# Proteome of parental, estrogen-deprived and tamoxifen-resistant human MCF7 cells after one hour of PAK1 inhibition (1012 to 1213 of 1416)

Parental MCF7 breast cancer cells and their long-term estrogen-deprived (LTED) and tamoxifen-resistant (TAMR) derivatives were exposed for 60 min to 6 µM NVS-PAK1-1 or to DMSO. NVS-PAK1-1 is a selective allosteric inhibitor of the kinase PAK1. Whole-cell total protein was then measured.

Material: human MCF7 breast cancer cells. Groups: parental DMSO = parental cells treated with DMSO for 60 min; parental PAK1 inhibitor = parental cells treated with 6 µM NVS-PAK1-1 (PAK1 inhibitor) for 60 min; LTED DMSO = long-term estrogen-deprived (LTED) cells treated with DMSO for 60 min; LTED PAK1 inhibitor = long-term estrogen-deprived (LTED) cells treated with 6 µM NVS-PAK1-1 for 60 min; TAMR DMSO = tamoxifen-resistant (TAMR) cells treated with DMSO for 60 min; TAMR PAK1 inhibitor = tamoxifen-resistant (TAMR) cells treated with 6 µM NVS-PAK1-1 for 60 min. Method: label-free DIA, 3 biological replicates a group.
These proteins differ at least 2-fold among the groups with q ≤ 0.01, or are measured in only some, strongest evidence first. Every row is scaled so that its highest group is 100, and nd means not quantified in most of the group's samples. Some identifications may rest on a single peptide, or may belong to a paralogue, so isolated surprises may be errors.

gene,protein name,parental DMSO,parental PAK1 inhibitor,LTED DMSO,LTED PAK1 inhibitor,TAMR DMSO,TAMR PAK1 inhibitor
GABPB1,GA-binding protein subunit beta-1,33,33,100,90,36,24
TCP11L1,T-complex protein 11-like protein 1,34,34,57,41,100,85
ALDOC,Fructose-bisphosphate aldolase C,90,100,49,49,65,72
RAB2B,Ras-related protein Rab-2B,79,74,100,99,48,51
FBXO4,F-box only protein 4,51,50,67,63,100,97
DPY19L1,Protein C-mannosyl-transferase DPY19L1,42,48,93,100,82,77
DALRD3,DALR anticodon-binding domain-containing protein 3,91,100,84,99,30,nd
WWP1,NEDD4-like E3 ubiquitin-protein ligase WWP1,43,49,100,91,53,64
KIF3C,Kinesin-like protein KIF3C,31,43,51,80,100,91
CD46,Membrane cofactor protein,46,60,41,56,94,100
AMIGO1,Amphoterin-induced protein 1,22,28,26,31,60,100
ZNRF1,E3 ubiquitin-protein ligase ZNRF1,97,100,30,30,nd,nd
IL6ST,Interleukin-6 receptor subunit beta,58,68,nd,36,97,100
RNF10,E3 ubiquitin-protein ligase RNF10,43,42,100,99,68,37
TMT1B,Thiol S-methyltransferase TMT1B,100,97,56,43,48,50
LAMC1,Laminin subunit gamma-1,47,45,87,91,100,97
CGNL1,Cingulin-like protein 1,81,100,40,45,86,90
PIGM,"GPI alpha-1,4-mannosyltransferase I, catalytic subunit",54,49,84,99,100,94
SCPEP1,Retinoid-inducible serine carboxypeptidase,40,41,100,100,91,90
BLTP3B,Bridge-like lipid transfer protein family member 3B,63,72,47,52,100,97
KBTBD7,Kelch repeat and BTB domain-containing protein 7,86,80,48,47,100,88
SLC16A1,Monocarboxylate transporter 1,100,96,47,48,75,73
CTNND2,Catenin delta-2,44,48,99,100,92,85
KLHL42,Kelch-like protein 42,99,100,84,81,49,44
ELF1,ETS-related transcription factor Elf-1,100,97,71,75,49,49
ARK2N,Protein ARK2N,88,100,45,46,81,87
VIL1,Villin-1,99,100,38,53,52,46
SCRN2,Secernin-2,93,93,94,100,54,48
AGO3,Protein argonaute-3,68,54,100,95,36,49
TTC12,Tetratricopeptide repeat protein 12,74,100,39,47,55,63
NDUFA7,NADH dehydrogenase [ubiquinone] 1 alpha subcomplex subunit 7,90,94,46,56,75,100
CTIF,CBP80/20-dependent translation initiation factor,100,97,43,43,57,54
KMT2C,Histone-lysine N-methyltransferase 2C,66,80,50,43,99,100
KHK,Ketohexokinase,100,98,47,45,47,50
CASTOR2,Cytosolic arginine sensor for mTORC1 subunit 2,40,52,99,91,100,90
EPHA1,Ephrin type-A receptor 1,100,95,34,37,nd,nd
BAG1,BAG family molecular chaperone regulator 1,66,60,76,100,48,50
CP,Ceruloplasmin,nd,41,21,55,80,100
FERMT2,Fermitin family homolog 2,59,58,99,100,49,52
GEMIN2,Gem-associated protein 2,41,49,100,86,63,68
RNF41,E3 ubiquitin-protein ligase NRDP1,51,51,93,100,47,39
SNX21,Sorting nexin-21,52,47,59,57,100,100
LRRN2,Leucine-rich repeat neuronal protein 2,47,43,49,53,92,100
MNX1,Motor neuron and pancreas homeobox protein 1,88,100,nd,30,100,90
LRR1,Leucine-rich repeat protein 1,73,73,35,52,100,97
CLCN2,Chloride channel protein 2,50,37,28,55,98,100
NXT1,NTF2-related export protein 1,100,91,55,37,60,60
SENP2,Sentrin-specific protease 2,63,62,51,33,100,91
GALE,UDP-glucose 4-epimerase,100,100,63,54,48,49
AGAP2,"Arf-GAP with GTPase, ANK repeat and PH domain-containing protein 2",53,55,34,100,nd,nd
EPS15L1,Epidermal growth factor receptor substrate 15-like 1,100,88,88,77,40,37
DNAJC25,DnaJ homolog subfamily C member 25,35,37,61,56,100,66
TEAD4,Transcriptional enhancer factor TEF-3,89,71,43,36,94,100
TMEM231,Transmembrane protein 231,99,99,21,63,100,86
MAU2,MAU2 chromatid cohesion factor homolog,68,72,48,49,100,92
DPYSL5,Dihydropyrimidinase-related protein 5,nd,24,80,100,nd,nd
SH2D4A,SH2 domain-containing protein 4A,48,49,94,100,57,56
SERPING1,Plasma protease C1 inhibitor,31,35,31,37,78,100
CYTH1,Cytohesin-1,84,100,39,37,71,65
RIOK2,Serine/threonine-protein kinase RIO2,100,100,51,49,75,75
PSME3IP1,PSME3-interacting protein,42,39,38,48,72,100
ZMIZ2,Zinc finger MIZ domain-containing protein 2,40,70,38,31,100,80
CD276,CD276 antigen,77,81,84,100,46,51
PLXDC2,Plexin domain-containing protein 2,100,93,53,60,41,56
SPIRE2,Protein spire homolog 2,36,38,nd,nd,93,100
SRM,Spermidine synthase,55,55,100,94,47,49
FA2H,Fatty acid 2-hydroxylase,100,95,nd,33,66,69
TMSB4X,Thymosin beta-4,28,25,90,100,40,28
TMX4,Thioredoxin-related transmembrane protein 4,96,100,50,55,53,52
VPS25,Vacuolar protein-sorting-associated protein 25,91,100,60,58,50,49
PARP14,Protein mono-ADP-ribosyltransferase PARP14,91,100,25,34,41,41
GLB1L2,Beta-galactosidase-1-like protein 2,55,52,53,45,100,95
ASRGL1,Isoaspartyl peptidase/L-asparaginase,99,100,42,47,nd,nd
BAX,Apoptosis regulator BAX,72,77,95,100,47,46
CBARP,Voltage-dependent calcium channel beta subunit-associated regulatory protein,50,71,86,100,31,39
BTD,Biotinidase,49,47,100,94,97,89
ROR2,Tyrosine-protein kinase transmembrane receptor ROR2,45,41,nd,nd,100,100
SPP2,Secreted phosphoprotein 24,nd,35,nd,nd,58,100
MYORG,Myogenesis-regulating glycosidase,90,100,72,65,56,48
RAB17,Ras-related protein Rab-17,91,100,47,46,78,82
EEF1AKMT2,EEF1A lysine methyltransferase 2,58,69,90,100,45,48
AGTPBP1,Cytosolic carboxypeptidase 1,50,43,71,79,98,100
DHRSX,Polyprenol dehydrogenase,46,54,100,90,71,62
HGF,Hepatocyte growth factor,36,38,55,53,76,100
BCL2L11,Bcl-2-like protein 11,99,100,nd,nd,nd,42
IRF6,Interferon regulatory factor 6,100,98,97,84,46,49
ABCD4,Lysosomal cobalamin transporter ABCD4,80,72,79,100,34,nd
GLG1,Golgi apparatus protein 1,100,96,50,47,90,89
SYNJ2,Synaptojanin-2,47,52,67,64,100,92
IAH1,Isoamyl acetate-hydrolyzing esterase 1 homolog,96,100,55,55,42,51
ANKRD9,Ankyrin repeat domain-containing protein 9,35,49,81,100,nd,91
SLC26A11,Sodium-independent sulfate anion transporter,68,62,100,79,32,40
ANGEL1,Protein angel homolog 1,99,100,nd,32,58,70
RIPOR1,Rho family-interacting cell polarization regulator 1,46,43,91,100,84,89
GNPTAB,N-acetylglucosamine-1-phosphotransferase subunits alpha/beta,61,36,50,43,94,100
EEIG2,EEIG family member 2,44,47,100,88,nd,nd
STAT6,Signal transducer and activator of transcription 6,92,100,40,38,nd,nd
RP9,Retinitis pigmentosa 9 protein,45,50,100,97,71,68
NTAN1,Protein N-terminal asparagine amidohydrolase,99,100,46,56,70,79
VMA21,Vacuolar ATPase assembly integral membrane protein VMA21,27,34,80,100,75,68
KCTD21,BTB/POZ domain-containing protein KCTD21,39,41,86,100,35,33
MTARC1,Mitochondrial amidoxime-reducing component 1,37,41,100,83,37,36
HDDC2,5'-deoxynucleotidase HDDC2,75,87,98,100,50,54
ARF1,ADP-ribosylation factor 1,63,67,97,100,40,38
CTH,Cystathionine gamma-lyase,100,86,31,27,77,59
ADAM17,Disintegrin and metalloproteinase domain-containing protein 17,95,100,75,82,51,48
GRAMD2B,GRAM domain-containing protein 2B,36,37,56,71,100,88
ATP23,Mitochondrial inner membrane protease ATP23 homolog,37,48,nd,nd,100,86
LYRM7,Complex III assembly factor LYRM7,50,50,52,51,80,100
SEMA4D,Semaphorin-4D,100,81,nd,25,75,84
BIN1,Myc box-dependent-interacting protein 1,52,48,57,63,90,100
UGT8,2-hydroxyacylsphingosine 1-beta-galactosyltransferase,48,53,94,100,77,57
IRF5,Interferon regulatory factor 5,67,67,100,93,nd,49
ALAD,Delta-aminolevulinic acid dehydratase,48,51,77,78,100,100
BLM,RecQ-like DNA helicase BLM,94,95,43,58,98,100
RELL1,RELT-like protein 1,91,100,72,80,51,39
PRKAB2,5'-AMP-activated protein kinase subunit beta-2,46,54,100,92,60,58
NUDT18,8-oxo-dGDP phosphatase NUDT18,91,100,72,77,48,47
IFT27,Intraflagellar transport protein 27 homolog,93,100,96,97,55,49
LGALS8,Galectin-8,73,66,41,45,100,93
GNG12,Guanine nucleotide-binding protein G(I)/G(S)/G(O) subunit gamma-12,38,44,100,97,51,51
VAMP4,Vesicle-associated membrane protein 4,77,100,40,28,75,91
TUBB6,Tubulin beta-6 chain,100,100,94,87,36,34
SP110,Sp110 nuclear body protein,100,71,nd,nd,nd,26
IRGQ,Immunity-related GTPase family Q protein,58,44,100,77,54,34
ZFYVE27,Protrudin,46,56,100,99,47,44
NDUFS6,"NADH dehydrogenase [ubiquinone] iron-sulfur protein 6, mitochondrial",82,91,49,52,94,100
PPCDC,Phosphopantothenoylcysteine decarboxylase,46,48,100,88,44,47
GNPNAT1,Glucosamine 6-phosphate N-acetyltransferase,50,47,98,100,90,80
UBXN7,UBX domain-containing protein 7,73,80,43,48,89,100
PAWR,PRKC apoptosis WT1 regulator protein,39,36,85,100,55,52
SLC25A26,Mitochondrial S-adenosylmethionine carrier protein,40,51,36,43,88,100
AUH,"Methylglutaconyl-CoA hydratase, mitochondrial",62,65,49,45,97,100
MAP6D1,MAP6 domain-containing protein 1,30,64,76,100,80,84
ARHGEF28,Rho guanine nucleotide exchange factor 28,95,100,nd,43,97,81
PHIP,PH-interacting protein,92,100,46,43,62,53
KCTD15,BTB/POZ domain-containing protein KCTD15,93,100,59,55,33,57
ETFRF1,Electron transfer flavoprotein regulatory factor 1,56,48,82,100,43,51
FGFR4,Fibroblast growth factor receptor 4,99,100,nd,nd,50,38
SLC35A1,CMP-sialic acid transporter,51,49,71,79,99,100
HSCB,Iron-sulfur cluster co-chaperone protein HscB,96,100,91,85,47,51
ENOX2,Ecto-NOX disulfide-thiol exchanger 2,nd,nd,29,nd,100,89
RNASET2,Ribonuclease T2,84,100,66,70,59,46
RAB28,Ras-related protein Rab-28,49,63,93,100,47,51
MICOS10,MICOS complex subunit MIC10,41,31,63,100,88,93
TPM4,Tropomyosin alpha-4 chain,48,52,89,100,91,97
CD55,Complement decay-accelerating factor,45,48,85,100,81,83
BACC1,BPTF-associated chromatin complex component 1,73,73,100,84,47,46
ZNF579,Zinc finger protein 579,51,47,100,90,75,67
CHCHD5,Coiled-coil-helix-coiled-coil-helix domain-containing protein 5,50,37,48,66,71,100
RARA,Retinoic acid receptor alpha,90,100,48,47,45,41
NCAPH2,Condensin-2 complex subunit H2,79,85,32,nd,87,100
C6orf136,Uncharacterized protein C6orf136,48,49,45,47,100,98
TUBB1,Tubulin beta-1 chain,82,92,40,100,87,97
BRK1,Protein BRICK1,39,47,100,86,70,67
STARD13,StAR-related lipid transfer protein 13,100,89,49,46,57,56
SH3PXD2B,SH3 and PX domain-containing protein 2B,100,85,95,91,54,45
C6orf89,Bombesin receptor-activated protein C6orf89,46,58,48,49,90,100
ZNF595,Zinc finger protein 595,39,47,95,100,60,49
GALNT10,Polypeptide N-acetylgalactosaminyltransferase 10,43,44,62,62,97,100
TRMT12,tRNA wybutosine-synthesizing protein 2 homolog,48,48,100,96,60,56
ZNF580,Zinc finger protein 580,41,39,100,72,27,28
GK2,Glycerol kinase 2,79,92,68,30,100,70
SDHC,"Succinate dehydrogenase cytochrome b560 subunit, mitochondrial",84,86,42,40,100,89
MTCL2,Microtubule cross-linking factor 2,99,100,44,47,59,65
CNNM2,Metal transporter CNNM2,100,95,51,64,62,43
TGFB1,Transforming growth factor beta-1 proprotein,100,98,37,38,nd,32
TRIM16L,Tripartite motif-containing protein 16-like protein,58,51,35,31,78,100
MACC1,Metastasis-associated in colon cancer protein 1,56,57,90,100,49,45
CRELD1,Protein disulfide isomerase CRELD1,30,35,92,100,38,30
HPS5,BLOC-2 complex member HPS5,87,85,90,100,58,48
VAMP8,Vesicle-associated membrane protein 8,72,66,42,42,76,100
CDH23,Cadherin-23,34,40,47,39,77,100
DOLPP1,Dolichyldiphosphatase 1,40,53,97,100,94,93
PPM1L,Protein phosphatase 1L,48,48,100,95,61,54
C1D,Nuclear nucleic acid-binding protein C1D,46,48,100,49,30,38
ARSB,Arylsulfatase B,96,100,29,nd,nd,43
TLN2,Talin-2,53,57,100,80,38,43
SPAG7,Sperm-associated antigen 7,99,100,52,46,77,84
PTOV1,Prostate tumor-overexpressed gene 1 protein,75,78,91,100,56,50
COA4,"Cytochrome c oxidase assembly factor 4 homolog, mitochondrial",34,35,34,27,100,61
GSTT1,Glutathione S-transferase theta-1,77,84,100,92,48,50
DTX3L,E3 ubiquitin-protein ligase DTX3L,100,94,nd,nd,59,60
NUDT6,Nucleoside diphosphate-linked moiety X motif 6,100,96,96,81,41,45
GAPDH,Glyceraldehyde-3-phosphate dehydrogenase,53,60,46,47,95,100
NDUFAF2,NADH dehydrogenase [ubiquinone] 1 alpha subcomplex assembly factor 2,87,89,52,49,82,100
PRDM2,PR domain zinc finger protein 2,50,52,43,43,83,100
AGPAT1,1-acyl-sn-glycerol-3-phosphate acyltransferase alpha,42,39,100,73,74,85
CPA1/CPB1,Carboxypeptidase A1,100,100,42,48,70,79
OGN,Mimecan,41,43,58,nd,84,100
UBE2E2,Ubiquitin-conjugating enzyme E2 E2,39,35,57,58,97,100
ENPP5,Ectonucleotide pyrophosphatase/phosphodiesterase family member 5,80,69,42,61,100,78
PLBD1,Phospholipase B-like 1,100,86,nd,nd,59,49
GRN,Progranulin,38,37,52,59,83,100
SELENOF,Selenoprotein F,80,100,37,52,59,48
RNF168,E3 ubiquitin-protein ligase RNF168,54,66,47,48,100,90
RFTN1,Raftlin,64,59,97,100,41,43
NUDT4,Diphosphoinositol polyphosphate phosphohydrolase 2,44,45,74,71,82,100
DPY19L3,Protein C-mannosyl-transferase DPY19L3,42,45,89,100,56,54
BOK,Bcl-2-related ovarian killer protein,34,47,99,100,57,29
NSD2,Histone-lysine N-methyltransferase NSD2,49,52,87,100,71,63
NARF,Nuclear prelamin A recognition factor,100,100,35,47,77,79